# Budding yeast phosphorylation sites across S-phase and nocodazole mitotic arrest

Wild-type Saccharomyces cerevisiae (W303) cells were synchronized in G1 with alpha factor and released either into fresh medium, with collection at 30 and 40 minutes (early and late S-phase), or into nocodazole for 90 minutes to arrest them in mitosis. Phosphopeptides were enriched on Fe-NTA and quantified. Cell-cycle progression is driven largely by cyclin-dependent kinase and by mitotic kinases such as Cdc5 and Aurora, so phosphorylation states shift sharply between these phases.

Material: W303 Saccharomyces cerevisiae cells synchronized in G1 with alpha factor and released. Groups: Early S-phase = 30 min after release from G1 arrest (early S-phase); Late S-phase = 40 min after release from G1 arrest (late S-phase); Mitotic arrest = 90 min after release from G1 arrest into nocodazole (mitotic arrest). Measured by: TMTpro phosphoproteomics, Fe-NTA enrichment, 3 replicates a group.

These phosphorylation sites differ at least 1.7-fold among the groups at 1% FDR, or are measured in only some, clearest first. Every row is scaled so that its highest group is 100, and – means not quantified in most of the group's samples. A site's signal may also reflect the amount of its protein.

gene	residue	accession	name	Early S-phase	Late S-phase	Mitotic arrest
NUP60	S89	P39705	Nucleoporin NUP60	11	14	100
YRA1	S8	Q12159	RNA annealing protein YRA1	10	13	100
MED4	T259	Q12343	Mediator of RNA polymerase II transcription subunit 4	15	17	100
SWI5	S376	P08153	Transcriptional factor SWI5	23	28	100
SNG1	T91	P46950	Nitrosoguanidine resistance protein SNG1	18	22	100
NUP1	T344	P20676	Nucleoporin NUP1	26	30	100
DIG1	S15	Q03063	Down-regulator of invasive growth 1	21	22	100
RPN13	S153	O13563	26S proteasome regulatory subunit RPN13	27	26	100
NET1	S1032	P47035	Nucleolar protein NET1	29	34	100
BUD3	S1603	P25558	Bud site selection protein 3	23	34	100
CUE5	T367	Q08412	Ubiquitin-binding protein CUE5	24	25	100
GIC2	S337	Q06648	GTPase-interacting component 2	100	60	17
SNG1	S51	P46950	Nitrosoguanidine resistance protein SNG1	30	25	100
GIC2	S198	Q06648	GTPase-interacting component 2	100	66	31
PDS1	S251	P40316	Securin	17	28	100
NUP60	S473	P39705	Nucleoporin NUP60	28	36	100
HCM1	T479	P25364	Forkhead transcription factor HCM1	100	93	29
SHE1	S165	P38200	Mitotic spindle-associated protein SHE1	100	92	34
NDD1	T277	Q08887	Nuclear division defective protein 1	13	25	100
NET1	T1017	P47035	Nucleolar protein NET1	36	35	100
YOX1	S302	P34161	Homeobox protein YOX1	100	90	36
KEL1	S748	P38853	Kelch repeat-containing protein 1	34	27	100
BUD3	S904	P25558	Bud site selection protein 3	31	36	100
PAL1	T218	Q05518	Protein PAL1	31	42	100
ADF1	S58	Q2V2Q1	Antisense of depressing factor protein 1	100	82	30
ALK1	S303	P43633	Serine/threonine-protein kinase Haspin homolog ALK1	32	38	100
SML1	S75	Q04964	Ribonucleotide reductase inhibitor protein SML1	30	22	100
BUD13	S140	P46947	Pre-mRNA-splicing factor CWC26	39	30	100
POL12	S81	P38121	DNA polymerase alpha subunit B	24	22	100
IES2	S176	P40154	Ino eighty subunit 2	23	22	100
NUP60	S152	P39705	Nucleoporin NUP60	32	34	100
CSA1	S216	Q06616	CDC5 pindle pole body anchor protein 1	32	36	100
NRM1	T231	P53718	Transcription factor NRM1	37	40	100
PSH1	T382	Q12161	RING finger protein PSH1	37	41	100
MRH1	T295	Q12117	Protein MRH1	90	100	30
BUD14	S97	P27637	Bud site selection protein 14	100	80	33
ALY2	T777	P47029	Arrestin-related trafficking adapter 3	31	41	100
IVY1	T424	Q04934	Protein IVY1	32	31	100
MSA1	S167	Q08471	G1-specific transcription factors activator MSA1	100	70	18
AIM3	S608	P38266	Altered inheritance of mitochondria protein 3	100	87	38
SLK19	S72	Q08581	Kinetochore protein SLK19	26	25	100
NHP6B	T53	P11633	Non-histone chromosomal protein 6B	38	31	100
YOX1	S358	P34161	Homeobox protein YOX1	100	99	40
SWI5	S702	P08153	Transcriptional factor SWI5	23	33	100
YOX1	S58	P34161	Homeobox protein YOX1	87	100	34
NHP6A	T47	P11632	Non-histone chromosomal protein 6A	23	33	100
ACE2	S428	P21192	Metallothionein expression activator	28	40	100
SWI5	T339	P08153	Transcriptional factor SWI5	24	19	100
BOI2	S563	P39969	BEM1-interacting protein 2	32	43	100
MSA2	S244	P36157	Putative transcriptional activator MSA2	100	92	37
NET1	S252	P47035	Nucleolar protein NET1	22	27	100
NOP16	S176	P40007	Nucleolar protein 16	100	82	26
NET1	T676	P47035	Nucleolar protein NET1	37	38	100
YHP1	T139	Q04116	Homeobox protein YHP1	32	31	100
YOX1	S35	P34161	Homeobox protein YOX1	94	100	40
ACE2	S88	P21192	Metallothionein expression activator	40	45	100
NVJ1	T251	P38881	Nucleus-vacuole junction protein 1	97	100	37
NET1	T212	P47035	Nucleolar protein NET1	31	30	100
FYV8	T167	P46949	Protein FYV8	100	82	42
FIN1	S88	Q03898	Filament protein FIN1	39	53	100
RTT103	S297	Q05543	Regulator of Ty1 transposition protein 103	37	42	100
NET1	S439	P47035	Nucleolar protein NET1	100	85	39
NUP60	S171	P39705	Nucleoporin NUP60	46	41	100
GCS1	T161	P35197	ADP-ribosylation factor GTPase-activating protein GCS1	100	89	39
NDD1	T332	Q08887	Nuclear division defective protein 1	39	50	100
LRS4	T120	Q04087	Monopolin complex subunit LRS4	23	34	100
RPC37	T18	P36121	DNA-directed RNA polymerase III subunit RPC5	37	42	100
SHE3	S361	P38272	SWI5-dependent HO expression protein 3	100	81	41
RTT105	T36	P40063	Regulator of Ty1 transposition protein 105	46	43	100
RAD9	T125	P14737	DNA repair protein RAD9	31	38	100
SWI5	S522	P08153	Transcriptional factor SWI5	39	42	100
MED4	S242	Q12343	Mediator of RNA polymerase II transcription subunit 4	39	25	100
HSL1	T1210	P34244	Probable serine/threonine-protein kinase HSL1	39	60	100
NOP4	T657	P37838	Nucleolar protein 4	100	57	34
SVL3	T452	Q03088	Styryl dye vacuolar localization protein 3	100	97	35
LRE1	S356	P25579	Laminarase-resistance protein LRE1	100	76	34
NET1	T1042	P47035	Nucleolar protein NET1	28	36	100
SNQ2	T53	P32568	Protein SNQ2	42	39	100
NDD1	T265	Q08887	Nuclear division defective protein 1	33	38	100
AFR1	S472	P33304	Protein AFR1	100	71	44
FIN1	S36	Q03898	Filament protein FIN1	41	50	100
SLK19	T265	Q08581	Kinetochore protein SLK19	32	47	100
BOI1	S564	P38041	BEM1-interacting protein 1	100	100	44
SRC1	S99	Q03707	Inner nuclear membrane protein SRC1	47	45	100
FIR1	T360	P40020	Factor interacting with REF2	42	49	100
BNI4	S556	P53858	Protein BNI4	100	82	37
GIC2	S88	Q06648	GTPase-interacting component 2	100	55	37
FIN1	T68	Q03898	Filament protein FIN1	42	55	100
SPA2	S1223	P23201	Protein SPA2	100	98	31
HCM1	S453	P25364	Forkhead transcription factor HCM1	100	97	48
ACE2	T422	P21192	Metallothionein expression activator	43	39	100
DDR48	S366	P18899	Stress protein DDR48	27	75	100
SML1	S92	Q04964	Ribonucleotide reductase inhibitor protein SML1	33	36	100
TDA11	S267	P38854	Topoisomerase I damage affected protein 11	38	37	100
NOP13	S331	P53883	Nucleolar protein 13	100	67	39
ACE2	S303	P21192	Metallothionein expression activator	42	47	100
MSA2	S264	P36157	Putative transcriptional activator MSA2	60	100	31
DAM1	S257	P53267	DASH complex subunit DAM1	100	86	48
BOP3	S216	P53958	Protein BOP3	44	58	100
SHE3	S348	P38272	SWI5-dependent HO expression protein 3	100	79	36
SEG1	T675	Q04279	Eisosome protein SEG1	40	48	100
SNQ2	S86	P32568	Protein SNQ2	37	45	100
CUE5	T384	Q08412	Ubiquitin-binding protein CUE5	37	53	100
GIC2	T320	Q06648	GTPase-interacting component 2	100	86	45
SEG1	S645	Q04279	Eisosome protein SEG1	52	53	100
ENT3	T228	P47160	Epsin-3	100	86	51
PRM5	S276	P40476	Pheromone-regulated membrane protein 5	100	95	53
HSF1	S450	P10961	Heat shock transcription factor	53	44	100
SML1	S87	Q04964	Ribonucleotide reductase inhibitor protein SML1	42	52	100
CDC14	S429	Q00684	Tyrosine-protein phosphatase CDC14	51	54	100
SEG1	S903	Q04279	Eisosome protein SEG1	55	61	100
LSB3	T384	P43603	LAS seventeen-binding protein 3	100	80	49
NUP60	S162	P39705	Nucleoporin NUP60	52	53	100
CBF1	S19	P17106	Centromere-binding protein 1	48	51	100
HPC2	S388	Q01448	Histone promoter control protein 2	100	82	37
GIC2	S213	Q06648	GTPase-interacting component 2	100	76	50
NUP1	T313	P20676	Nucleoporin NUP1	55	52	100
ACE2	S392	P21192	Metallothionein expression activator	51	53	100
SLI15	S166	P38283	Inner centromere protein SLI15	98	100	51
YPR022C	S20	Q12139	Zinc finger protein YPR022C	61	53	100
GIC2	S219	Q06648	GTPase-interacting component 2	100	82	48
GIC2	S217	Q06648	GTPase-interacting component 2	100	95	47
TAO3	S2314	P40468	Cell morphogenesis protein PAG1	100	59	40
HAL1	S242	Q01766	Halotolerance protein HAL1	100	82	55
CUE5	T364	Q08412	Ubiquitin-binding protein CUE5	60	50	100
BUD21	S65	Q08492	U3 small nucleolar RNA-associated protein 16	83	100	47
YGR035C	S17	P53222	Uncharacterized protein YGR035C	54	53	100
ACE2	S764	P21192	Metallothionein expression activator	100	73	45
PRM5	S215	P40476	Pheromone-regulated membrane protein 5	100	91	52
DDR48	S248	P18899	Stress protein DDR48	47	72	100
TDA11	T236	P38854	Topoisomerase I damage affected protein 11	49	60	100
NUP1	S356	P20676	Nucleoporin NUP1	47	46	100
AFR1	S526	P33304	Protein AFR1	100	64	52
SLI15	S437	P38283	Inner centromere protein SLI15	100	100	54
NDD1	S553	Q08887	Nuclear division defective protein 1	43	58	100
TDA11	S263	P38854	Topoisomerase I damage affected protein 11	55	53	100
SEG1	S100	Q04279	Eisosome protein SEG1	52	66	100
RPA14	S121	P50106	DNA-directed RNA polymerase I subunit RPA14	90	100	52
CUE5	T359	Q08412	Ubiquitin-binding protein CUE5	64	51	100
HSP12	S24	P22943	12 kDa heat shock protein	51	66	100
GLC8	S224	P41818	Protein GLC8	60	53	100
SIC1	S191	P38634	Protein SIC1	100	90	54
BLM10	S29	P43583	Proteasome activator BLM10	50	65	100
LRE1	S103	P25579	Laminarase-resistance protein LRE1	93	100	55
MLF3	S171	P32047	Protein MLF3	57	63	100
TY1A-DR2	T421	Q03964	Transposon Ty1-DR2 Gag polyprotein	94	100	50
POL1	S170	P13382	DNA polymerase alpha catalytic subunit A	90	100	52
DUS3	T23	Q06053	tRNA-dihydrouridine(47) synthase [NAD(P)(+)]	52	76	100
SKG6	T169	P32900	Protein SKG6	97	100	55
NET1	S447	P47035	Nucleolar protein NET1	50	55	100
DDR48	S180	P18899	Stress protein DDR48	55	60	100
FIN1	S148	Q03898	Filament protein FIN1	54	55	100
YOX1	S61	P34161	Homeobox protein YOX1	100	87	53
PSH1	S293	Q12161	RING finger protein PSH1	65	52	100
ENT3	T226	P47160	Epsin-3	100	96	55
TIF4632	T189	P39936	Eukaryotic initiation factor 4F subunit p130	92	100	49
ACE2	S385	P21192	Metallothionein expression activator	55	60	100
TIF4632	T196	P39936	Eukaryotic initiation factor 4F subunit p130	99	100	57
GLC8	S184	P41818	Protein GLC8	51	61	100
SLD2	T84	P34252	DNA replication regulator SLD2	100	82	54
DDR48	S179	P18899	Stress protein DDR48	55	70	100
SLK19	S285	Q08581	Kinetochore protein SLK19	57	55	100
YOX1	T303	P34161	Homeobox protein YOX1	99	100	58
ZEO1	S40	Q08245	Protein ZEO1	56	59	100
THO1	S68	P40040	Protein THO1	54	81	100
POL32	T307	P47110	DNA polymerase delta subunit 3	74	57	100
TSR1	S673	Q07381	Ribosome biogenesis protein TSR1	100	79	57

Sites that peak in mitotic arrest include ones on known mitotic regulators, such as Ndd1 (a CDK-activated cofactor for Clb2-cluster transcription), securin and the nucleolar Cdc14 anchor Net1, and on nuclear pore proteins such as Nup60 and Nup1. Sites on Gic2, Hcm1 and Yox1 peak instead in early S-phase. These values are not corrected for protein abundance, and some sites, for example Swi5 S376, simply follow a rise in the protein itself.